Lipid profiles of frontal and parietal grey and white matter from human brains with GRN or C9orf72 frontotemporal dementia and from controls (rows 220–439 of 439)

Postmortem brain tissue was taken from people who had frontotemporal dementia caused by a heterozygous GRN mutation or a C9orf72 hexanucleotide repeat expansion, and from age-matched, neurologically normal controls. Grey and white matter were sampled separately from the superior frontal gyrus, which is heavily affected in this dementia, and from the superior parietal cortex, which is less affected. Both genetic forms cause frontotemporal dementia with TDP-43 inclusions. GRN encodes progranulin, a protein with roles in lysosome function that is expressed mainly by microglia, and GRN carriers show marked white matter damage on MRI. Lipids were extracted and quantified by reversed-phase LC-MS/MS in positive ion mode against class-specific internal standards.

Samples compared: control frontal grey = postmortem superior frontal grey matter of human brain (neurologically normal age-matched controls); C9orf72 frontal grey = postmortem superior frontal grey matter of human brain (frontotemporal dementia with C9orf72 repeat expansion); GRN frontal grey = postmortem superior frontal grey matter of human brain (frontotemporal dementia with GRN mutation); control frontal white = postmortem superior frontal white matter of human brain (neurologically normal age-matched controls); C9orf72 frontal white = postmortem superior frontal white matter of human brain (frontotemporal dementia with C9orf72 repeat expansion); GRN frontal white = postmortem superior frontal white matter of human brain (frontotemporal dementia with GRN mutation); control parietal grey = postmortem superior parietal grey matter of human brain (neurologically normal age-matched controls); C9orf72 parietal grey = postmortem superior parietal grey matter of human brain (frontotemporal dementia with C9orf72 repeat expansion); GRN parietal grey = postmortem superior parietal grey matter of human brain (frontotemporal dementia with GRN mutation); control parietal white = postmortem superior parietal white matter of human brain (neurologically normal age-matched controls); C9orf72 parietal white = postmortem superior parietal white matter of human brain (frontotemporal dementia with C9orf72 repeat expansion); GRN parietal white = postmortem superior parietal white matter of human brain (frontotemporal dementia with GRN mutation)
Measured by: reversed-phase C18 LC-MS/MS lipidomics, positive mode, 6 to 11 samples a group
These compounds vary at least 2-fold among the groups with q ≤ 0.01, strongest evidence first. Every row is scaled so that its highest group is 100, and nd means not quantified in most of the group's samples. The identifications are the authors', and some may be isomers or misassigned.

Compound	control frontal grey	C9orf72 frontal grey	GRN frontal grey	control frontal white	C9orf72 frontal white	GRN frontal white	control parietal grey	C9orf72 parietal grey	GRN parietal grey	control parietal white	C9orf72 parietal white	GRN parietal white
TG 14:0_15:0_16:1	54	44	100	9	18	12	75	47	39	13	9	7
TG 16:0_16:1_16:1	57	47	100	7	14	10	61	40	33	12	9	7
SM 34:2;O2	21	28	54	37	40	53	21	31	31	69	72	100
TG 14:0_16:1_16:1	60	48	100	8	16	12	70	44	36	13	9	6
DG 16:0_18:1	19	19	27	47	38	56	36	32	36	81	99	100
TG 16:0_18:1_18:2	34	38	100	5	9	9	31	30	26	8	7	8
HexCer 18:2;O2/24:6	100	92	52	27	26	18	78	77	65	48	45	37
TG 18:2_18:2_18:2	46	55	100	7	11	8	42	53	38	12	10	8
PC 20:1_20:1	17	21	16	79	64	39	17	23	15	73	72	100
TG 14:0_16:0_16:1	62	46	100	8	16	12	66	42	36	13	10	7
TG 14:0_16:0_18:1	56	47	100	7	14	11	52	36	31	12	9	8
TG 12:0_14:0_14:0	63	50	100	8	18	12	86	46	43	15	9	8
TG 44:1	65	43	100	8	16	12	66	41	37	14	10	7
TG 12:0_14:0_16:0	60	50	100	8	16	12	81	43	40	15	9	7
TG 16:0_18:1_20:4	52	49	100	7	15	11	65	56	41	12	9	9
TG 16:0_16:0_16:0	58	47	100	8	18	12	81	47	41	15	10	8
TG 14:0_14:0_16:0	61	47	100	8	19	11	79	48	42	15	9	8
PC 46:5	20	20	17	66	59	33	21	24	19	68	81	100
TG 16:0_16:0_17:0	56	46	100	9	19	13	85	51	45	16	10	8
TG 16:0_18:1_18:1	59	45	100	9	15	13	59	42	51	14	11	15
DG 16:0_20:4	15	21	28	44	42	61	42	38	27	70	89	100
TG 15:0_16:0_16:0	58	47	100	9	19	13	82	51	43	15	10	8
TG 18:1_18:1_18:2	55	44	100	6	15	12	57	45	36	13	9	10
TG 14:0_16:0_16:0	58	48	100	8	18	12	78	48	41	15	10	8
SM 37:1;O2	26	24	27	46	32	31	21	23	29	95	88	100
TG 14:0_15:0_16:0	59	50	100	9	20	12	82	51	44	16	10	8
TG 16:0_16:0_23:1	57	46	100	9	18	12	80	46	41	16	9	8
TG 16:0_16:0_18:0	61	49	100	8	18	12	86	45	43	16	10	8
PC 15:0_16:0	84	62	93	13	18	22	79	68	100	23	19	24
TG 16:0_18:1_22:6	37	48	100	6	8	10	34	42	35	11	10	11
TG 15:0_16:0_16:1	59	45	100	9	17	13	67	43	36	15	10	7
PE P-16:0_20:1	23	27	24	100	80	53	25	30	24	96	91	84
PE P-18:0_18:1	23	27	24	100	80	53	25	30	24	96	91	84
TG 12:0_12:0_18:1	65	45	100	8	19	12	76	46	42	15	10	8
SM 37:2;O2	19	28	23	26	27	33	15	21	27	51	53	100
PC 20:3_20:3	100	90	72	13	22	20	72	59	79	11	16	25
SM 36:0;O2	27	29	25	38	33	26	20	22	28	100	84	76
TG 16:0_16:0_17:1	64	42	100	8	17	13	64	41	35	15	11	8
PC 44:2	22	29	27	83	79	53	23	31	25	95	92	100
TG 18:3_18:2_18:3	41	31	81	10	22	11	100	90	39	12	9	7
HexCer 16:1;O2/23:0;O	18	15	15	61	43	35	22	35	24	100	73	77
TG 16:0_17:1_18:1	69	44	100	8	16	14	59	40	37	15	11	9
TG 16:1_16:1_17:0	63	45	100	8	16	13	65	42	34	15	11	8
TG 18:0_18:0_18:1	57	48	100	10	18	13	80	46	42	18	11	9
TG 18:3_18:3_18:3	29	27	75	11	23	11	100	88	37	11	9	6
PC 22:5_13:0	51	55	100	12	19	14	53	47	43	14	14	14
TG 19:1_18:1_18:1	60	44	100	9	18	14	59	40	37	17	11	8
PC 18:0_22:5	89	100	41	17	14	9	53	47	45	19	17	20
TG 16:0_18:0_18:1	58	43	100	7	15	12	57	37	31	14	10	10
TG 18:0_18:1_18:1	61	48	100	9	18	15	72	47	45	17	11	11
CE 18:1	10	7	23	3	13	50	5	7	8	5	9	100
TG 12:0_12:0_14:0	58	50	100	9	18	13	81	46	42	17	11	9
HexCer 19:2;O2/25:0;O	12	17	12	65	30	31	22	29	18	96	100	55
TG 18:1_18:3_18:3	61	40	100	10	22	12	100	95	43	13	11	8
TG 17:1_18:1_18:1	52	45	100	8	14	13	51	37	34	14	10	12
TG 18:0_18:0_18:0	51	42	100	7	14	12	51	40	32	14	10	10
TG 16:0_18:1_23:1	57	50	100	10	20	14	66	42	37	18	13	9
TG 17:0_18:1_18:1	63	48	100	9	17	14	60	40	37	16	11	10
PC O-34:1	20	24	24	73	79	43	16	20	18	63	72	100
HexCer 18:1;O2/26:0;O	11	13	8	39	25	26	19	21	12	100	75	47
TG 18:0_18:1_20:1	58	47	100	10	18	14	64	44	39	19	12	9
TG 16:0_18:1_22:4	52	44	100	7	14	12	52	37	35	11	11	16
HexCer 18:1;O2/25:0;O	9	12	9	41	22	23	17	19	11	100	65	37
SM 18:1;O2/18:0	32	41	38	43	32	34	27	27	35	100	88	88
PE P-16:0_20:3	23	46	22	100	90	57	30	29	21	90	79	78
HexCer 18:1;O2/26:2	13	19	13	67	31	33	24	31	19	97	100	51
SM 18:1;O2/14:0	32	38	48	54	45	43	34	36	36	99	93	100
TG 26:0_16:0_16:0	58	50	100	10	19	15	72	49	41	19	11	11
PC 36:3	100	86	82	17	25	23	80	72	97	17	19	31
TG 18:1_18:1_18:1	53	42	100	8	14	12	53	37	34	13	11	14
PC 16:1_13:0	75	75	100	15	25	19	86	72	59	22	20	19
TG 25:1_16:0_18:1	54	51	100	10	21	14	62	46	37	21	13	10
PE P-18:1_20:5	93	95	87	30	34	33	100	87	93	27	32	24
PC 20:4_20:4	91	98	100	18	24	24	79	67	67	14	20	23
TG 18:1_18:1_20:4	34	40	100	6	10	12	29	33	32	10	12	15
TG O-20:3_6:0_6:0	47	40	100	10	18	11	56	35	35	13	9	8
PC 18:1_13:0	75	66	100	16	20	18	65	53	61	22	23	26
LPC 20:1	32	32	24	52	34	26	41	37	36	100	79	81
TG 20:1_18:1_18:1	69	49	100	10	18	14	61	41	38	17	12	16
PC 42:7	90	100	45	21	23	14	89	86	71	31	25	31
TG 16:0_16:0_24:0	61	51	100	10	18	13	60	43	45	13	11	16
PC 42:10	100	79	92	24	27	20	87	79	78	24	28	24
HexCer 18:2;O2/25:0;O	18	19	17	79	42	34	34	46	27	100	91	63
TG 16:0_18:1_24:1	55	44	100	15	21	15	61	45	38	24	15	10
DG 18:0_22:6	46	46	45	27	26	25	87	92	50	91	100	61
HexCer 18:1;O2/20:1	20	19	16	87	52	41	34	41	28	100	90	87
PC 38:5	94	99	100	19	22	21	71	68	74	20	19	24
PE P-18:0_20:4	100	91	91	35	36	29	69	55	59	23	31	31
HexCer 18:1;O2/25:2	18	21	18	80	44	35	34	46	27	100	90	59
TG 18:0_17:1_18:0	54	51	100	17	22	19	79	47	47	26	24	19
PC 16:0_20:5	83	67	100	18	28	24	63	65	69	15	17	24
LPC 14:0	90	99	74	53	33	27	100	87	81	62	49	50
PC 30:0	100	72	90	19	28	22	76	73	92	27	20	29
TG 18:1_18:1_22:4	59	56	100	12	15	12	68	49	43	17	15	20
TG 10:0_12:0_12:0	62	54	100	15	25	18	85	53	49	22	14	13
CAR 14:0	16	17	28	76	33	34	32	26	56	100	49	58
HexCer 16:1;O2/23:1	21	19	18	69	39	35	31	45	31	100	74	68
TG 16:0_8:0_12:0	61	53	100	14	24	18	76	49	44	25	16	13
PC 17:1_20:1	28	33	19	71	66	36	21	26	26	63	68	100
PC O-40:4	27	26	22	69	76	37	27	28	23	68	66	100
CE 16:1	17	8	41	8	20	55	7	8	5	8	10	100
MG 18:0	44	35	100	18	17	15	61	39	26	32	30	45
TG 18:0_20:4_20:4	34	45	100	7	10	16	26	41	36	13	16	21
SHexCer 42:3;O3	17	19	25	59	46	34	54	42	44	100	82	72
TG 26:1_16:0_18:1	56	46	100	17	21	15	57	43	34	27	19	12
CAR 12:0	14	15	31	58	36	26	26	27	51	100	51	70
SHexCer 18:1;O2/18:0	100	93	61	41	30	30	75	87	93	84	70	92
MG 16:0	46	35	100	18	15	16	57	32	28	24	24	33
TG 8:0_12:0_12:0	74	56	100	13	24	19	82	50	46	25	17	13
PE P-16:0_16:1	23	46	32	95	93	73	47	48	36	100	89	75
SM 32:0;O2	25	30	39	45	48	31	23	39	43	100	87	67
PC 18:2_13:0	67	67	100	19	31	22	75	75	54	26	23	20
PC 34:2	84	72	100	22	32	25	72	71	83	26	20	28
SM 18:2;O2/22:1	100	75	44	34	24	21	52	48	55	78	64	77
PC O-34:0	100	80	81	31	32	26	78	64	70	37	38	49
LPC 20:4	100	96	65	30	28	35	95	67	65	44	44	45
PC 18:1_14:2	100	69	95	18	28	22	62	52	69	23	21	31
PC 18:0_13:0	83	66	100	25	29	25	77	60	50	49	43	41
SM 40:0;O3	76	78	100	28	18	29	77	82	87	73	56	64
PC O-18:2_18:1	18	23	34	39	48	44	15	19	21	33	61	100
TG 26:0_16:0_18:1	59	48	100	15	23	16	69	50	39	23	16	15
TG 18:1_18:1_22:1	64	46	100	16	23	15	78	51	43	23	17	17
PC O-38:4	35	41	36	70	66	41	21	23	31	51	64	100
CAR 13:0	24	5	19	57	25	23	52	15	73	100	40	43
PE P-16:0_22:4	42	56	36	100	78	50	34	30	35	76	80	64
PC 18:0_18:0	92	100	96	38	40	31	93	89	78	49	52	46
Sphingosine 18:2	26	27	100	15	35	38	43	42	30	8	20	98
SM 18:2;O2/18:0	33	50	56	36	37	51	29	34	54	64	77	100
DG 16:0_18:2	77	76	100	28	31	36	74	52	48	39	40	26
PC O-20:4_18:1	30	40	53	75	78	44	19	25	33	66	64	100
CE 26:5	12	14	36	12	25	34	13	10	14	5	4	100
PC O-40:3	33	32	29	80	62	32	37	40	32	100	76	89
TG 15:0_16:0_24:0	32	20	63	13	24	13	100	91	35	16	16	13
LPC 15:0	97	92	100	37	34	43	91	80	92	55	59	76
LPC 18:2	94	92	99	38	40	43	100	78	77	65	66	65
SM 42:0;O3	28	31	39	43	26	32	32	33	33	96	100	92
HexCer 18:2;O2/18:2	34	40	39	51	40	38	52	60	73	100	91	97
CAR 18:1	21	20	63	45	26	50	23	26	61	100	44	88
HexCer 18:2;O2/22:1	26	28	29	68	43	48	42	44	48	100	88	94
HexCer 46:4;O3	18	20	14	48	31	32	29	29	17	100	75	46
PE P-18:1_20:2	41	53	44	88	76	67	33	39	34	84	91	100
SM 32:2;O2	21	42	59	48	35	63	25	36	41	85	71	100
CAR 15:0	19	20	48	60	29	50	37	46	90	87	58	100
SM 38:1;O2	95	91	46	40	32	23	69	67	87	100	88	72
CAR 20:0	25	39	100	17	25	52	38	34	67	35	52	87
DG 18:0_18:0	70	67	97	33	29	32	100	75	55	70	64	52
CAR 18:0	24	29	100	28	20	40	36	32	68	50	35	72
PC O-36:5	28	36	100	14	19	17	31	31	37	13	18	26
PE P-18:1_18:2	30	38	34	81	69	57	31	39	30	68	92	100
LPC 20:3	86	83	72	38	31	46	100	75	72	51	52	80
PC O-33:1	31	36	32	72	67	45	30	34	30	68	84	100
PC 39:1	42	46	32	75	56	35	31	35	37	100	73	78
SM 31:1;O2	26	23	33	49	43	36	27	33	31	89	77	100
SM 20:0;O2/18:0	100	83	49	31	20	21	67	71	75	99	86	57
PC 16:0_22:5	79	68	100	28	33	20	58	50	41	20	19	17
LPC 17:1	43	48	30	73	51	52	49	43	43	97	80	100
CE 22:5	18	10	31	8	18	48	9	10	14	6	10	100
TG 25:1_18:1_18:1	87	55	100	20	26	18	85	60	56	26	25	23
CAR 16:0	25	27	57	46	24	55	29	33	63	100	45	83
PC 32:1	94	76	100	24	41	31	75	71	86	31	27	41
LPC 16:0	84	100	87	53	40	39	92	77	85	72	64	65
CAR 24:1	65	46	34	30	65	30	38	51	9	77	100	52
PE P-18:1_22:5	39	65	35	94	71	50	35	38	31	100	83	53
LPC O-16:2	86	100	82	55	40	35	89	72	81	78	67	66
PC 18:4_16:0	84	68	100	21	37	32	63	57	68	22	26	37
PC O-36:0	50	63	39	58	45	33	52	52	46	91	76	100
PC 22:0_13:0	100	59	47	39	33	15	62	51	64	34	34	36
PC 34:1	90	78	100	25	32	27	65	57	60	23	34	31
CE 18:2	59	43	100	20	22	32	32	44	41	17	12	49
PC O-42:3	40	44	39	71	54	38	48	51	34	100	71	50
Sphingosine	22	22	58	22	35	39	28	27	19	33	50	100
TG 16:0_17:0_18:1	79	77	100	37	36	38	80	59	54	66	61	47
PE P-20:3_22:4	100	89	75	47	48	35	73	62	54	40	47	32
SM 18:1;O2/20:3	59	66	100	30	29	41	50	40	48	72	61	56
DG 16:0_18:0	72	68	100	40	36	39	90	69	61	82	67	56
LPC 18:3	78	91	100	55	42	43	88	73	82	79	70	69
TG 26:1_18:1_18:1	59	63	100	34	43	19	93	81	72	52	42	28
CE 24:5	21	14	37	11	17	29	12	10	15	8	10	100
LPC 19:0	66	75	94	54	42	33	100	74	72	88	92	61
TG 26:1_18:0_18:1	31	31	100	20	27	11	59	53	25	27	29	26
HexCer 43:4;O3	26	33	27	59	55	51	44	48	32	100	85	66
SM 34:0;O2	45	68	93	48	49	37	54	71	55	90	100	91
SM 38:2;O2	71	76	44	51	45	42	49	45	60	100	82	92
SHexCer 36:0;O2	95	100	75	55	45	38	55	63	68	78	81	77
LPC 22:4	97	89	72	41	35	39	91	77	100	65	58	78
PC 30:1	67	66	100	24	40	26	56	44	51	31	21	34
CAR 18:2	26	20	84	19	17	48	49	23	100	34	18	82
PC O-39:1	30	34	34	69	67	43	46	44	35	100	66	54
SM 32:4;O2	73	68	100	36	35	40	60	45	40	69	66	50
LPC 18:0	79	86	73	74	42	37	80	72	74	100	89	79
PC 42:4	49	45	48	85	80	38	36	33	44	100	88	100
PC 15:0_18:1	100	91	93	46	51	28	81	75	83	46	48	46
DG 16:0_16:0	74	79	100	43	39	45	90	76	68	73	74	58
SM 41:0;O3	34	41	45	54	30	37	37	53	47	100	84	99
CAR 14:1	33	28	49	55	38	44	51	43	69	98	55	100
TG 18:1_18:1_24:1	66	48	100	34	43	19	83	63	55	49	39	26
PC 18:0_20:3	100	92	71	32	33	28	64	65	89	27	34	61
LPC 22:5	64	52	48	32	32	42	100	84	80	60	61	66
PC 37:1	45	41	35	54	52	36	32	33	33	45	55	100
SM 18:2;O2/20:1	62	75	70	32	33	36	47	52	57	100	80	63
HexCer 32:4;O2	72	67	100	37	39	42	68	51	47	64	63	47
PC O-14:1_20:4	67	56	100	30	37	35	47	44	51	18	34	51
PC O-42:5	42	49	56	82	90	64	51	51	42	97	100	99
PC O-42:2	47	58	47	78	63	46	61	61	41	100	74	54
PE P-18:0_22:5	70	66	46	100	75	43	47	43	41	84	82	60
PE P-18:1_22:4	70	66	46	100	75	43	47	43	41	84	82	60
PC 19:1_19:0	57	53	36	81	67	38	49	50	39	76	75	100
PE P-18:1_16:1	38	60	61	95	100	87	54	63	55	83	85	87
CAR 22:1	32	48	84	23	44	67	47	43	47	47	90	100
PC O-16:1_20:3	34	47	46	70	66	58	29	35	34	58	100	78
PC 18:0_20:2	66	67	40	94	81	49	48	53	49	77	95	100
PC O-14:1_16:0	48	49	82	99	100	58	42	52	54	90	76	93
PE P-18:1_22:6	91	100	79	52	52	56	90	84	88	46	51	45
PC 28:0	77	65	100	35	47	29	68	58	60	43	33	41
PC 18:4_17:0	88	88	100	33	41	41	69	57	73	60	40	77
PC O-40:6	77	87	52	94	100	51	46	48	53	72	73	92
PC 40:0	65	73	79	52	51	50	71	52	47	100	88	74
PE P-16:0_20:4	58	60	100	48	45	39	48	49	52	52	41	39
PC O-16:1_22:5	45	64	64	93	94	63	41	46	49	56	71	100
PE P-18:0_22:4	100	89	60	73	59	43	74	57	64	74	65	56